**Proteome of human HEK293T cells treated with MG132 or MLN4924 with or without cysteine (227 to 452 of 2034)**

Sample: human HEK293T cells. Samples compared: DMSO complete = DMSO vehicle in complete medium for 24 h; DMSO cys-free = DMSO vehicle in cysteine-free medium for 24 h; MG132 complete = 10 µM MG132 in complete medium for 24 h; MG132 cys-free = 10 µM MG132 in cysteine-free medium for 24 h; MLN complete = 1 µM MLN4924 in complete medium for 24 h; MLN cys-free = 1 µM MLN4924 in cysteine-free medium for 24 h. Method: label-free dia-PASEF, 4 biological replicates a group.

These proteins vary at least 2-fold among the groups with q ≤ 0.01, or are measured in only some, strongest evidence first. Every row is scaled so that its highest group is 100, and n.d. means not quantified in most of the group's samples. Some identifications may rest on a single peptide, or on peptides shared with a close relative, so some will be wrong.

symbol	name	DMSO complete	DMSO cys-free	MG132 complete	MG132 cys-free	MLN complete	MLN cys-free
RHOB	Rho-related GTP-binding protein RhoB	23	23	100	96	50	69
FAM219A	Protein FAM219A	45	36	100	62	92	75
MAFB	Transcription factor MafB	28	29	100	70	24	22
DNAH14	Dynein axonemal heavy chain 14	n.d.	22	100	88	n.d.	23
UHRF1	E3 ubiquitin-protein ligase UHRF1	34	32	77	91	100	52
KLF5	Krueppel-like factor 5	31	33	65	95	82	100
EIF4EBP1	Eukaryotic translation initiation factor 4E-binding protein 1	76	100	42	31	56	76
DTL	Denticleless protein homolog	39	39	98	98	100	98
CDC20	Cell division cycle protein 20 homolog	28	27	98	100	92	65
UNG	Uracil-DNA glycosylase	26	33	84	100	30	32
CRY2	Cryptochrome-2	28	24	31	29	100	92
TJAP1	Tight junction-associated protein 1	38	34	55	46	89	100
TMED5	Transmembrane emp24 domain-containing protein 5	35	19	80	100	26	66
NDUFAF4	NADH dehydrogenase [ubiquinone] 1 alpha subcomplex assembly factor 4	37	39	77	100	33	42
RBBP8	DNA endonuclease RBBP8	36	34	66	39	100	91
NRAS	GTPase NRas	33	35	73	100	58	71
PIBF1	Progesterone-induced-blocking factor 1	21	44	81	100	46	45
SAMD11	Sterile alpha motif domain-containing protein 11	53	44	64	100	n.d.	20
CDCA5	Sororin	45	39	100	89	93	90
CREB3L2	Cyclic AMP-responsive element-binding protein 3-like protein 2	20	44	82	100	23	30
USP33	Ubiquitin carboxyl-terminal hydrolase 33	n.d.	30	100	78	31	32
GNAI3	Guanine nucleotide-binding protein G(i) subunit alpha-3	21	24	84	100	28	46
NDUFS6	NADH dehydrogenase [ubiquinone] iron-sulfur protein 6, mitochondrial	100	84	42	33	55	52
ABRACL	Costars family protein ABRACL	100	90	42	30	61	68
NRGN	Neurogranin	100	78	42	32	59	59
NBR1	Next to BRCA1 gene 1 protein	32	36	100	81	26	29
GNG10	Guanine nucleotide-binding protein G(I)/G(S)/G(O) subunit gamma-10	31	29	24	31	85	100
ANLN	Anillin	34	35	72	60	100	79
ATP6AP1	V-type proton ATPase subunit S1	26	42	85	100	24	35
TNFRSF10B	Tumor necrosis factor receptor superfamily member 10B	49	41	100	74	24	26
HSP90AA1	Heat shock protein HSP 90-alpha	34	33	67	100	29	37
TDG	G/T mismatch-specific thymine DNA glycosylase	n.d.	n.d.	15	100	27	24
GTF2H2/GTF2H2C	General transcription factor IIH subunit 2	44	32	97	100	78	48
PRC1	Protein regulator of cytokinesis 1	51	40	100	90	93	73
RAB21	Ras-related protein Rab-21	30	33	79	100	42	54
MAPK1IP1L	MAPK-interacting and spindle-stabilizing protein-like	100	92	43	37	68	64
HMCES	Abasic site processing protein HMCES	56	48	33	41	100	75
SUMO1	Small ubiquitin-related modifier 1	100	83	55	33	76	81
GMNN	Geminin	38	36	100	74	87	74
EXO1	Exonuclease 1	84	65	34	65	100	81
CEP57	Centrosomal protein of 57 kDa	41	33	88	100	36	37
FIRRM	FIGNL1-interacting regulator of recombination and mitosis	20	18	40	27	100	66
DCAF15	DDB1- and CUL4-associated factor 15	16	23	52	44	100	79
STOM	Stomatin	26	47	100	82	26	28
MXD1	Max dimerization protein 1	n.d.	n.d.	20	100	n.d.	18
CKAP2	Cytoskeleton-associated protein 2	42	44	97	78	100	90
GEN1	Flap endonuclease GEN homolog 1	100	87	51	30	78	71
CRY1	Cryptochrome-1	20	n.d.	26	n.d.	100	71
IGFBP2	Insulin-like growth factor-binding protein 2	100	89	42	43	32	41
SERPINH1	Serpin H1	37	34	56	100	35	44
CENPU	Centromere protein U	37	42	100	80	47	49
MCM7	DNA replication licensing factor MCM7	38	35	69	100	89	85
CD320	CD320 antigen	55	92	64	100	24	33
SPRYD7	SPRY domain-containing protein 7	28	27	95	100	67	97
ZFAND3	AN1-type zinc finger protein 3	54	47	100	76	34	33
UBE2B	Ubiquitin-conjugating enzyme E2 B	35	44	93	100	46	49
OXLD1	Oxidoreductase-like domain-containing protein 1	100	73	43	35	38	39
UBE2R2	Ubiquitin-conjugating enzyme E2 R2	36	38	81	96	88	100
CDC34	Ubiquitin-conjugating enzyme E2 R1	34	46	78	100	60	63
BNIP3L	BCL2/adenovirus E1B 19 kDa protein-interacting protein 3-like	30	25	36	31	95	100
FZR1	Fizzy-related protein homolog	39	20	98	100	100	62
TIMM8B	Mitochondrial import inner membrane translocase subunit Tim8 B	100	84	35	36	58	54
CAST	Calpastatin	100	85	43	34	67	68
GON7	EKC/KEOPS complex subunit GON7	100	93	43	30	59	62
PTTG1	Securin	36	39	81	100	63	54
BRME1	Break repair meiotic recombinase recruitment factor 1	41	33	100	84	77	71
ALKBH6	Probable RNA/DNA demethylase ALKBH6	25	n.d.	48	100	24	20
DLGAP5	Disks large-associated protein 5	37	40	80	69	100	80
SSX2IP	Afadin- and alpha-actinin-binding protein	23	20	79	100	45	32
ACBD7	Acyl-CoA-binding domain-containing protein 7	100	93	44	33	60	75
RNF115	E3 ubiquitin-protein ligase RNF115	42	32	100	78	46	38
PI4K2A	Phosphatidylinositol 4-kinase type 2-alpha	34	19	100	99	29	61
ATOX1	Copper transport protein ATOX1	100	97	47	36	81	76
MDK	Midkine	86	100	43	54	36	43
PHF8	Histone lysine demethylase PHF8	91	84	59	35	100	85
ERRFI1	ERBB receptor feedback inhibitor 1	39	31	100	70	33	38
DNAJA1	DnaJ homolog subfamily A member 1	40	40	83	100	70	54
KIF2C	Kinesin-like protein KIF2C	52	34	60	42	100	63
UFD1	Ubiquitin recognition factor in ER-associated degradation protein 1	35	37	45	51	97	100
NUS1	Dehydrodolichyl diphosphate synthase complex subunit NUS1	17	n.d.	67	100	22	n.d.
FAM32A	Protein FAM32A	42	47	97	100	51	49
KIF22	Kinesin-like protein KIF22	33	37	78	85	100	57
SIVA1	Apoptosis regulatory protein Siva	30	30	97	100	31	46
HACD3	Very-long-chain (3R)-3-hydroxyacyl-CoA dehydratase 3	16	16	55	100	18	43
VLDLR	Very low-density lipoprotein receptor	46	100	23	25	23	38
GLRX5	Glutaredoxin-related protein 5, mitochondrial	99	100	40	37	58	59
IREB2	Iron-responsive element-binding protein 2	88	57	38	36	100	86
ATP2A2	Sarcoplasmic/endoplasmic reticulum calcium ATPase 2	30	36	95	100	35	47
FDX1	Adrenodoxin, mitochondrial	100	87	47	36	58	57
IFRD1	Interferon-related developmental regulator 1	37	26	100	77	37	42
MTR	Methionine synthase	35	44	86	100	30	45
ANP32E	Acidic leucine-rich nuclear phosphoprotein 32 family member E	99	100	56	34	91	85
C11orf96	Uncharacterized protein C11orf96	100	87	96	63	43	35
SERINC1	Serine incorporator 1	21	20	100	89	n.d.	16
SCCPDH	Saccharopine dehydrogenase-like oxidoreductase	43	n.d.	84	100	23	42
RAPGEF6	Rap guanine nucleotide exchange factor 6	100	88	56	35	86	69
CCNB1	G2/mitotic-specific cyclin-B1	35	37	100	99	96	73
PLIN2	Perilipin-2	39	36	100	96	32	47
SIGIRR	Single Ig IL-1-related receptor	39	46	86	100	43	29
SREBF2	Sterol regulatory element-binding protein 2	32	30	55	63	85	100
RFWD3	E3 ubiquitin-protein ligase RFWD3	33	30	100	83	33	34
PPARGC1B	Peroxisome proliferator-activated receptor gamma coactivator 1-beta	29	28	61	44	100	85
HSF2	Heat shock factor protein 2	18	23	100	44	39	37
DDX24	ATP-dependent RNA helicase DDX24	30	33	69	59	100	54
PPP1R13L	RelA-associated inhibitor	74	72	37	38	100	97
MAPT	Microtubule-associated protein tau	100	75	44	35	60	58
HNRNPM	Heterogeneous nuclear ribonucleoprotein M	100	90	54	42	90	76
POTEB/POTEB2/POTEA/…	POTE ankyrin domain family member B	25	38	57	100	59	62
FYTTD1	UAP56-interacting factor	35	46	36	56	100	91
MT1X	Metallothionein-1X	100	78	25	18	34	48
CMC4	Cx9C motif-containing protein 4	94	100	43	37	62	60
PTPRK	Receptor-type tyrosine-protein phosphatase kappa	100	87	30	24	37	48
RGPD5	RANBP2-like and GRIP domain-containing protein 5/6	40	27	95	100	60	73
POLD4	DNA polymerase delta subunit 4	25	n.d.	31	27	85	100
CDC123	Translation initiation factor eIF2 assembly protein	32	35	89	100	38	33
HADH	Hydroxyacyl-coenzyme A dehydrogenase, mitochondrial	47	52	65	100	27	45
ZMYM3	Zinc finger MYM-type protein 3	100	83	49	39	93	68
HSP90AA5P	Putative heat shock protein HSP 90-alpha A5	51	67	100	72	16	n.d.
NDUFAB1	Acyl carrier protein, mitochondrial	93	100	49	36	72	64
TYMS	Thymidylate synthase	32	32	87	100	42	41
FAM133B	Protein FAM133B	38	31	43	54	76	100
ZNF503	Zinc finger protein 503	47	49	100	94	43	45
WLS	Protein wntless homolog	35	n.d.	86	100	39	18
GLCCI1	Glucocorticoid-induced transcript 1 protein	100	85	56	39	47	51
JUNB	Transcription factor JunB	34	34	100	58	47	44
PER1	Period circadian protein homolog 1	38	44	49	33	100	100
CASP2	Caspase-2	27	34	86	100	61	59
TBC1D5	TBC1 domain family member 5	97	100	48	40	75	83
NOMO1	BOS complex subunit NOMO1	26	32	96	100	34	40
MICU1	Calcium uptake protein 1, mitochondrial	100	59	27	26	60	40
STIL	SCL-interrupting locus protein	37	40	73	42	100	85
UIMC1	BRCA1-A complex subunit RAP80	100	91	65	42	86	82
RPGRIP1L	Protein fantom	40	39	56	49	88	100
TPM1	Tropomyosin alpha-1 chain	69	63	49	41	100	96
SUMO3	Small ubiquitin-related modifier 3	94	100	69	42	87	82
DEGS1	Sphingolipid delta(4)-desaturase DES1	13	n.d.	71	100	n.d.	n.d.
CTNNBIP1	Beta-catenin-interacting protein 1	75	68	43	34	82	100
SLIT2	Slit homolog 2 protein	48	90	100	74	34	71
USP11	Ubiquitin carboxyl-terminal hydrolase 11	42	40	100	92	87	100
ZNF593	Zinc finger protein 593	41	43	100	83	47	42
YRDC	Threonylcarbamoyl-AMP synthase	32	38	71	100	52	55
BRD2	Bromodomain-containing protein 2	37	39	100	73	88	58
BUD23	18S rRNA (guanine-N(7))-methyltransferase	19	46	86	100	49	43
RRP36	Ribosomal RNA processing protein 36 homolog	45	50	91	100	50	49
MED6	Mediator of RNA polymerase II transcription subunit 6	28	29	79	100	52	58
SGO2	Shugoshin 2	40	41	100	64	88	79
ZFP36L2	mRNA decay activator protein ZFP36L2	48	38	100	63	41	39
KNL1	Outer kinetochore KNL1 complex subunit KNL1	66	59	74	41	100	83
MAPKBP1	Mitogen-activated protein kinase-binding protein 1	26	25	27	18	100	62
SLC38A2	Sodium-coupled neutral amino acid symporter 2	19	44	93	100	18	24
HSP90AB4P	Putative heat shock protein HSP 90-beta 4	42	38	76	100	31	40
MTURN	Maturin	99	100	46	36	94	90
ACD	Adrenocortical dysplasia protein homolog	44	36	100	62	73	60
MED10	Mediator of RNA polymerase II transcription subunit 10	42	34	83	100	44	48
COIL	Coilin	100	86	63	39	76	56
DENND1A	DENN domain-containing protein 1A	94	100	49	29	76	75
TIMM8A	Mitochondrial import inner membrane translocase subunit Tim8 A	100	93	46	37	56	51
DAD1	Dolichyl-diphosphooligosaccharide--protein glycosyltransferase subunit DAD1	25	17	73	100	27	55
C15orf40	UPF0235 protein C15orf40	100	89	48	40	59	63
SLC4A7	Sodium bicarbonate cotransporter 3	20	38	82	100	41	40
VPS25	Vacuolar protein-sorting-associated protein 25	37	38	78	100	53	44
TTLL4	Tubulin monoglutamylase TTLL4	43	39	77	45	100	95
PCIF1	mRNA (2'-O-methyladenosine-N(6)-)-methyltransferase	100	83	49	37	46	34
SKIL	Ski-like protein	34	35	100	96	40	37
GLG1	Golgi apparatus protein 1	15	59	91	100	16	27
DCAF5	DDB1- and CUL4-associated factor 5	81	75	61	41	100	84
JCAD	Junctional cadherin 5-associated protein	100	71	50	37	79	73
ATAT1	Alpha-tubulin N-acetyltransferase 1	65	44	35	35	100	98
MAST2	Microtubule-associated serine/threonine-protein kinase 2	50	57	36	29	100	83
USP37	Ubiquitin carboxyl-terminal hydrolase 37	39	33	53	47	100	84
SH3BP5	SH3 domain-binding protein 5	39	43	94	100	37	35
ITM2C	Integral membrane protein 2C	n.d.	n.d.	99	100	n.d.	19
CYSTM1	Cysteine-rich and transmembrane domain-containing protein 1	32	25	100	95	38	26
TXN	Thioredoxin	100	78	48	35	67	71
NRCAM	Neuronal cell adhesion molecule	100	92	25	39	46	41
SSBP4	Single-stranded DNA-binding protein 4	100	82	55	48	29	40
MRPL42	Large ribosomal subunit protein mL42	100	93	54	40	55	60
NFU1	NFU1 iron-sulfur cluster scaffold homolog, mitochondrial	100	97	49	43	58	57
ZNF408	Zinc finger protein 408	33	37	100	81	49	46
BRAT1	Integrator complex assembly factor BRAT1	84	74	48	36	100	86
YKT6	Synaptobrevin homolog YKT6	45	30	76	100	60	63
ESF1	ESF1 homolog	100	85	80	38	91	83
LYRM7	Complex III assembly factor LYRM7	100	75	41	35	45	51
GOLGA7	Golgin subfamily A member 7	27	32	98	100	36	40
UNK	RING finger protein unkempt homolog	100	90	47	41	60	59
RRP7A	Ribosomal RNA-processing protein 7 homolog A	36	30	60	100	54	31
DDIT3	DNA damage-inducible transcript 3 protein	34	n.d.	100	72	n.d.	n.d.
LSM5	U6 snRNA-associated Sm-like protein LSm5	100	56	43	26	65	51
CFAP418	Cilia- and flagella-associated protein 418	100	75	27	19	53	34
MRPL52	Large ribosomal subunit protein mL52	100	93	49	33	57	54
COL6A2	Collagen alpha-2(VI) chain	38	42	100	92	24	25
CFAP298	Cilia- and flagella-associated protein 298	36	39	79	100	47	48
ATP6V1H	V-type proton ATPase subunit H	27	43	93	100	39	49
GATC	Glutamyl-tRNA(Gln) amidotransferase subunit C, mitochondrial	100	94	53	41	64	60
PXK	PX domain-containing protein kinase-like protein	100	76	41	31	57	58
ZNF343	Zinc finger protein 343	27	19	90	100	n.d.	n.d.
LEO1	RNA polymerase-associated protein LEO1	100	66	45	32	64	65
ECT2	Protein ECT2	32	42	68	100	87	50
TAF13	Transcription initiation factor TFIID subunit 13	30	27	86	100	48	45
SDC1	Syndecan-1	100	95	41	31	n.d.	35
DHFR	Dihydrofolate reductase	39	46	66	100	35	59
DCAF1	DDB1- and CUL4-associated factor 1	51	42	56	56	100	89
RAB6A	Ras-related protein Rab-6A	33	25	69	100	40	70
SQLE	Squalene monooxygenase	29	39	67	100	25	37
NDUFAF8	NADH dehydrogenase [ubiquinone] 1 alpha subcomplex assembly factor 8	100	70	45	35	53	47
CAMSAP3	Calmodulin-regulated spectrin-associated protein 3	81	75	41	38	100	93
FBXL19	F-box/LRR-repeat protein 19	100	77	56	35	91	70
PDCL	Phosducin-like protein	40	44	100	84	71	66
RHOA	Transforming protein RhoA	39	36	76	100	55	85
CDO1	Cysteine dioxygenase type 1	44	n.d.	100	68	88	34
CEP95	Centrosomal protein of 95 kDa	19	n.d.	69	100	23	39
LASP1	LIM and SH3 domain protein 1	100	83	52	41	94	83
RFXAP	Regulatory factor X-associated protein	71	79	45	42	79	100
MRPS18C	Small ribosomal subunit protein bS18m	100	66	40	29	57	53
MTFR1L	Mitochondrial fission regulator 1-like	100	81	47	38	62	60
SATB2	DNA-binding protein SATB2	94	81	100	85	67	40
STMN1	Stathmin	91	100	43	38	78	83
CCDC136	Coiled-coil domain-containing protein 136	35	35	100	63	63	50
DLL1	Delta-like protein 1	40	28	100	82	n.d.	19
DAP	Death-associated protein 1	100	72	44	37	45	58
CADM1	Cell adhesion molecule 1	84	100	36	37	42	55
CYP51A1	Lanosterol 14-alpha demethylase	n.d.	23	60	100	25	58
DBI	Acyl-CoA-binding protein	100	99	50	39	70	72
CREBZF	CREB/ATF bZIP transcription factor	37	49	100	91	50	66
MXI1	Max-interacting protein 1	45	27	42	54	100	92
PMPCA	Mitochondrial-processing peptidase subunit alpha	42	41	77	100	29	44